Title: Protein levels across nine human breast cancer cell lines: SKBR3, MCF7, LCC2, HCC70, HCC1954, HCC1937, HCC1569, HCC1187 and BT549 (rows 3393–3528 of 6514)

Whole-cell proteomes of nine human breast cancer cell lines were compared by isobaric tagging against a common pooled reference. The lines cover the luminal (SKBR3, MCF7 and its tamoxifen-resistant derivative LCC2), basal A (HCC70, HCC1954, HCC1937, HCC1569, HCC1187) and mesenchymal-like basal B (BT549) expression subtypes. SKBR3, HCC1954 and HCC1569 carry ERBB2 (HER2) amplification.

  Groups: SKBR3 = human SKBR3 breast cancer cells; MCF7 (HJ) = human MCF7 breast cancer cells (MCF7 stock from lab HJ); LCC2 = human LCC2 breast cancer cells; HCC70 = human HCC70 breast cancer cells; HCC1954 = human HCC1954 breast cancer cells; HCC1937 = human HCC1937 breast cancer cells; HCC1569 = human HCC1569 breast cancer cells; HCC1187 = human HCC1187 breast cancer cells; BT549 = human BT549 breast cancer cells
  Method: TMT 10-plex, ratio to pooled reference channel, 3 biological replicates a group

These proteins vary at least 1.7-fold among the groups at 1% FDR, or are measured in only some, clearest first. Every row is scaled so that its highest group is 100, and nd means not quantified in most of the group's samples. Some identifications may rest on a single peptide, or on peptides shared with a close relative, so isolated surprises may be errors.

Symbol	Protein id	Protein	SKBR3	MCF7 (HJ)	LCC2	HCC70	HCC1954	HCC1937	HCC1569	HCC1187	BT549
FKBP4	Q02790	Peptidyl-prolyl cis-trans isomerase FKBP4	83	100	63	55	84	71	61	64	48
RHPN1	Q8TCX5	Rhophilin-1	65	100	76	53	41	78	37	92	36
MKRN1	Q9UHC7	E3 ubiquitin-protein ligase makorin-1	55	56	44	69	70	43	56	100	49
MGAT4A	Q9UM21	Alpha-1,3-mannosyl-glycoprotein 4-beta-N-acetylglucosaminyltransferase A	100	44	48	82	66	49	35	85	35
ATAD2B	Q9ULI0	ATPase family AAA domain-containing protein 2B	80	100	100	54	62	51	58	72	48
AAK1	Q2M2I8	AP2-associated protein kinase 1	69	59	48	84	100	92	66	50	69
CYP7B1	O75881	Cytochrome P450 7B1	17	16	13	52	20	46	100	30	22
HMCES	Q96FZ2	Abasic site processing protein HMCES	45	97	78	100	60	94	84	63	54
PAIP2B	Q9ULR5	Polyadenylate-binding protein-interacting protein 2B	34	81	100	97	54	61	51	45	35
FKBP3	Q00688	Peptidyl-prolyl cis-trans isomerase FKBP3	66	100	93	65	67	68	48	64	56
GDI2	P50395	Rab GDP dissociation inhibitor beta	77	74	64	82	54	55	49	100	60
LETM1	O95202	Mitochondrial proton/calcium exchanger protein	88	55	73	60	76	47	72	100	77
MPC2	O95563	Mitochondrial pyruvate carrier 2	100	41	44	44	59	49	51	62	35
PIAS4	Q8N2W9	E3 SUMO-protein ligase PIAS4	71	91	100	47	53	48	51	58	49
KIFBP	Q96EK5	KIF-binding protein	84	69	91	50	57	51	48	66	100
STT3A	P46977	Dolichyl-diphosphooligosaccharide--protein glycosyltransferase subunit STT3A	69	50	47	63	49	74	82	61	100
BAZ2B	Q9UIF8	Bromodomain adjacent to zinc finger domain protein 2B	48	100	93	93	55	72	83	69	64
PNPLA6	Q8IY17	Patatin-like phospholipase domain-containing protein 6	50	51	52	69	80	93	100	92	81
SLC38A10	Q9HBR0	Solute carrier family 38 member 10	47	79	59	64	60	53	52	100	57
CDK5	Q00535	Cyclin-dependent kinase 5	73	62	55	78	58	49	100	52	47
LRRC40	Q9H9A6	Leucine-rich repeat-containing protein 40	82	54	59	69	69	49	57	100	82
PDE4DIP	Q5VU43	Myomegalin	100	85	68	70	59	44	55	57	47
SLC37A1	P57057	Glucose-6-phosphate exchanger SLC37A1	93	99	78	81	100	52	47	95	41
NUCB2	P80303	Nucleobindin-2	84	67	86	53	56	50	100	66	100
BHLHA15	Q7RTS1	Class A basic helix-loop-helix protein 15	100	17	27	33	21	46	25	90	35
PPFIA1	Q13136	Liprin-alpha-1	63	63	53	53	100	61	51	71	48
IDH3G	P51553	Isocitrate dehydrogenase [NAD] subunit gamma, mitochondrial	100	67	64	59	66	45	72	45	53
PLEKHF1	Q96S99	Pleckstrin homology domain-containing family F member 1	80	39	40	99	73	58	100	75	60
IFT172	Q9UG01	Intraflagellar transport protein 172 homolog	73	80	88	78	54	58	100	49	75
PFAS	O15067	Phosphoribosylformylglycinamidine synthase	70	68	61	47	54	60	53	51	100
SURF1	ENSG00000260692	surfeit 1	80	100	68	59	59	53	68	51	41
PDE3B	ENSG00000261923	phosphodiesterase 3B, cGMP-inhibited	100	59	73	23	22	22	49	36	22
ATP9A	O75110	Probable phospholipid-transporting ATPase IIA	100	99	52	74	72	81	54	65	45
KIN	O60870	DNA/RNA-binding protein KIN17	49	64	53	83	50	57	67	100	58
WNK3	Q9BYP7	Serine/threonine-protein kinase WNK3	24	26	24	27	22	30	61	43	100
STEAP3	Q658P3	Metalloreductase STEAP3	100	40	56	78	48	40	62	68	61
CTTNBP2NL	Q9P2B4	CTTNBP2 N-terminal-like protein	46	66	48	91	81	91	57	73	100
ACAD8	Q9UKU7	Isobutyryl-CoA dehydrogenase, mitochondrial	81	60	58	67	48	91	95	100	54
CORO1B	Q9BR76	Coronin-1B	100	84	91	63	50	55	53	60	58
SNCA	P37840	Alpha-synuclein	25	17	100	15	27	21	86	51	68
MYO9B	Q13459	Unconventional myosin-IXb	74	55	49	81	70	65	57	100	89
OCLN	Q16625	Occludin	59	73	66	100	95	98	44	63	79
POLE3	Q9NRF9	DNA polymerase epsilon subunit 3	49	100	69	56	58	74	66	48	66
UNC45A	Q9H3U1	Protein unc-45 homolog A	71	100	78	59	70	62	57	51	48
BCS1L	Q9Y276	Mitochondrial chaperone BCS1	100	67	71	76	58	46	80	65	67
IRF5	Q13568	Interferon regulatory factor 5	32	79	44	42	61	39	31	100	30
TTC38	Q5R3I4	Tetratricopeptide repeat protein 38	60	37	41	47	54	45	100	41	41
MTARC1	Q5VT66	Mitochondrial amidoxime-reducing component 1	96	71	100	74	90	85	46	58	38
MALSU1	Q96EH3	Mitochondrial assembly of ribosomal large subunit protein 1	100	37	54	52	56	62	59	58	72
GSE1	Q14687	Genetic suppressor element 1	91	93	100	75	82	57	53	87	48
WDR73	Q6P4I2	Integrator complex assembly factor WDR73	62	100	98	50	59	43	59	63	57
DERA	Q9Y315	Deoxyribose-phosphate aldolase	79	99	73	87	71	100	46	94	50
NUS1	Q96E22	Dehydrodolichyl diphosphate synthase complex subunit NUS1	59	44	55	35	70	45	56	53	100
TALDO1	P37837	Transaldolase	100	72	64	58	78	56	68	66	47
PARD6G	Q9BYG4	Partitioning defective 6 homolog gamma	30	24	30	21	27	28	38	100	37
COPS7B	Q9H9Q2	COP9 signalosome complex subunit 7b	57	59	57	48	40	44	100	66	57
ELAC2	Q9BQ52	Zinc phosphodiesterase ELAC protein 2	81	78	79	48	76	64	71	57	100
AMOT	Q4VCS5	Angiomotin	36	48	49	100	63	46	73	92	41
NUDT19	A8MXV4	Acyl-coenzyme A diphosphatase NUDT19	62	44	42	41	100	66	83	97	49
MLF1	P58340	Myeloid leukemia factor 1	36	42	51	52	45	43	100	45	58
SP110	Q9HB58	Sp110 nuclear body protein	72	44	83	100	62	57	50	66	58
GTSE1	Q9NYZ3	G2 and S phase-expressed protein 1	55	42	58	68	65	62	75	68	100
CAPNS1	P04632	Calpain small subunit 1	83	62	46	94	100	82	56	68	69
PCIF1	Q9H4Z3	mRNA (2'-O-methyladenosine-N(6)-)-methyltransferase	55	70	57	59	55	60	100	48	53
ABHD10	Q9NUJ1	Palmitoyl-protein thioesterase ABHD10, mitochondrial	70	50	59	87	57	79	100	46	60
KIF14	Q15058	Kinesin-like protein KIF14	48	52	61	63	71	57	68	65	100
TMEM131L	A2VDJ0	Transmembrane protein 131-like	43	53	50	64	60	71	100	64	61
ASXL2	Q76L83	Putative Polycomb group protein ASXL2	82	100	94	80	82	82	98	47	66
DNAAF2	Q9NVR5	Protein kintoun	47	67	100	50	64	65	43	54	61
CCDC186	Q7Z3E2	Coiled-coil domain-containing protein 186	70	72	63	100	89	63	60	84	48
PPIA	P62937	Peptidyl-prolyl cis-trans isomerase A	100	65	50	86	59	51	61	71	53
FOLR1	P15328	Folate receptor alpha	55	38	29	42	100	99	71	72	40
NISCH	Q9Y2I1	Nischarin	47	50	49	51	53	82	78	100	63
BMPER	Q8N8U9	BMP-binding endothelial regulator protein	28	28	21	21	19	20	19	17	100
LCMT2	O60294	tRNA wybutosine-synthesizing protein 4	84	59	100	44	39	50	37	60	41
OSBPL7	Q9BZF2	Oxysterol-binding protein-related protein 7	42	92	50	100	47	75	36	49	35
ULK1	O75385	Serine/threonine-protein kinase ULK1	64	100	56	55	45	38	43	57	45
OSBP2	Q969R2	Oxysterol-binding protein 2	33	100	59	85	70	90	69	61	53
LIG1	P18858	DNA ligase 1	78	93	95	92	100	69	64	77	49
UNC93B1	Q9H1C4	Protein unc-93 homolog B1	100	54	48	56	53	56	46	62	39
GLUD1	P00367	Glutamate dehydrogenase 1, mitochondrial	78	79	77	81	77	46	54	58	100
RTN4IP1	Q8WWV3	NAD(P)H oxidoreductase RTN4IP1, mitochondrial	100	72	83	68	82	85	59	44	61
KHSRP	Q92945	Far upstream element-binding protein 2	57	54	61	47	60	65	75	100	60
DLG3	Q92796	Disks large homolog 3	90	85	54	100	82	56	60	94	35
SFR1	Q86XK3	Swi5-dependent recombination DNA repair protein 1 homolog	43	64	77	75	60	100	46	49	78
KRI1	Q8N9T8	Protein KRI1 homolog	52	70	80	48	60	65	60	100	68
UMAD1	C9J7I0	UBAP1-MVB12-associated (UMA)-domain containing protein 1	77	100	72	43	39	50	37	44	57
PCMT1	P22061	Protein-L-isoaspartate(D-aspartate) O-methyltransferase	100	68	96	47	67	50	52	53	57
CRACR2A	Q9BSW2	EF-hand calcium-binding domain-containing protein 4B	49	86	100	29	40	51	93	31	33
MTURN	Q8N3F0	Maturin	100	44	49	31	26	30	62	35	40
ZMPSTE24	O75844	CAAX prenyl protease 1 homolog	100	57	61	75	86	70	48	84	71
IGFBP2	P18065	Insulin-like growth factor-binding protein 2	48	100	82	41	44	56	94	71	39
STK32C	Q86UX6	Serine/threonine-protein kinase 32C	37	60	47	57	56	100	94	63	70
SIPA1	Q96FS4	Signal-induced proliferation-associated protein 1	80	48	38	69	47	66	60	100	80
PPP2CB	P62714	Serine/threonine-protein phosphatase 2A catalytic subunit beta isoform	54	49	56	44	53	62	69	80	100
SLC10A7	Q0GE19	Sodium/bile acid cotransporter 7	66	40	44	100	42	73	55	57	35
RCN2	Q14257	Reticulocalbin-2	45	70	56	54	63	63	100	65	49
GEMIN5	Q8TEQ6	Gem-associated protein 5	67	75	100	49	73	79	70	51	83
ATM	Q13315	Serine-protein kinase ATM	100	61	70	91	50	68	65	56	96
MAML3	Q96JK9	Mastermind-like protein 3	56	61	100	49	38	33	31	25	32
TPD52L2	O43399	Tumor protein D54	73	100	48	81	79	82	77	53	66
UEVLD	Q8IX04	Ubiquitin-conjugating enzyme E2 variant 3	100	71	84	56	66	50	54	84	59
TNRC6C	Q9HCJ0	Trinucleotide repeat-containing gene 6C protein	99	67	100	40	46	57	48	57	40
UTP20	O75691	Small subunit processome component 20 homolog	100	57	77	47	66	68	78	62	66
RCAN1	P53805	Calcipressin-1	76	38	49	100	84	88	80	53	84
TTC21B	Q7Z4L5	Tetratricopeptide repeat protein 21B	49	71	100	64	74	55	99	59	78
DLD	P09622	Dihydrolipoyl dehydrogenase, mitochondrial	100	65	67	64	58	48	66	78	53
UACA	Q9BZF9	Uveal autoantigen with coiled-coil domains and ankyrin repeats	56	92	71	79	72	98	100	50	73
FECH	P22830	Ferrochelatase, mitochondrial	100	80	89	95	67	56	47	97	79
STXBP2	Q15833	Syntaxin-binding protein 2	70	87	75	94	93	79	56	100	45
JMJD1C	Q15652	Probable JmjC domain-containing histone demethylation protein 2C	61	48	57	62	66	51	62	100	73
THNSL1	Q8IYQ7	Threonine synthase-like 1	45	63	77	100	50	55	68	54	49
FADS3	Q9Y5Q0	Fatty acid desaturase 3	31	64	39	38	32	100	40	64	38
PXN	P49023	Paxillin	51	85	48	63	79	100	72	58	91
RRP8	O43159	Ribosomal RNA-processing protein 8	100	65	80	46	64	55	60	63	72
RECQL5	O94762	ATP-dependent DNA helicase Q5	66	100	76	77	66	67	66	46	45
GNA14	O95837	Guanine nucleotide-binding protein subunit alpha-14	56	100	22	35	29	33	29	30	80
ENO1	P06733	Alpha-enolase	81	63	60	91	67	54	50	56	100
CCDC86	Q9H6F5	Coiled-coil domain-containing protein 86	70	65	65	47	56	100	66	62	74
MIX23	Q4VC31	Protein MIX23	55	50	63	60	52	64	100	47	48
LATS1	O95835	Serine/threonine-protein kinase LATS1	66	96	100	51	82	68	46	71	75
CEP41	Q9BYV8	Centrosomal protein of 41 kDa	74	67	47	61	80	59	78	100	78
BCAP29	Q9UHQ4	B-cell receptor-associated protein 29	85	88	78	92	74	59	95	47	100
ACVR1	Q04771	Activin receptor type-1	41	50	43	50	73	40	49	50	100
DICER1	Q9UPY3	Endoribonuclease Dicer	94	100	98	81	100	76	50	76	61
NGEF	Q8N5V2	Ephexin-1	31	48	33	65	28	60	40	31	100
ARHGEF19	Q8IW93	Rho guanine nucleotide exchange factor 19	43	69	77	100	49	49	86	99	45
C12orf57	Q99622	Protein C10	48	100	84	62	86	65	52	73	43
TANC1	Q9C0D5	Protein TANC1	60	60	69	100	96	92	76	53	51
LSM1	O15116	U6 snRNA-associated Sm-like protein LSm1	40	63	75	44	54	55	98	76	100
PON3	Q15166	Serum paraoxonase/lactonase 3	100	27	31	46	33	35	77	44	32
FAM114A2	Q9NRY5	Protein FAM114A2	100	59	70	69	48	65	57	50	60
VPS37C	A5D8V6	Vacuolar protein sorting-associated protein 37C	79	100	71	41	40	41	33	59	40
DAPP1	Q9UN19	Dual adapter for phosphotyrosine and 3-phosphotyrosine and 3-phosphoinositide	77	35	34	67	79	88	37	100	43
TMEM33	P57088	Transmembrane protein 33	43	57	59	72	100	84	80	81	91
RABGAP1	Q9Y3P9	Rab GTPase-activating protein 1	67	100	58	61	58	67	47	63	64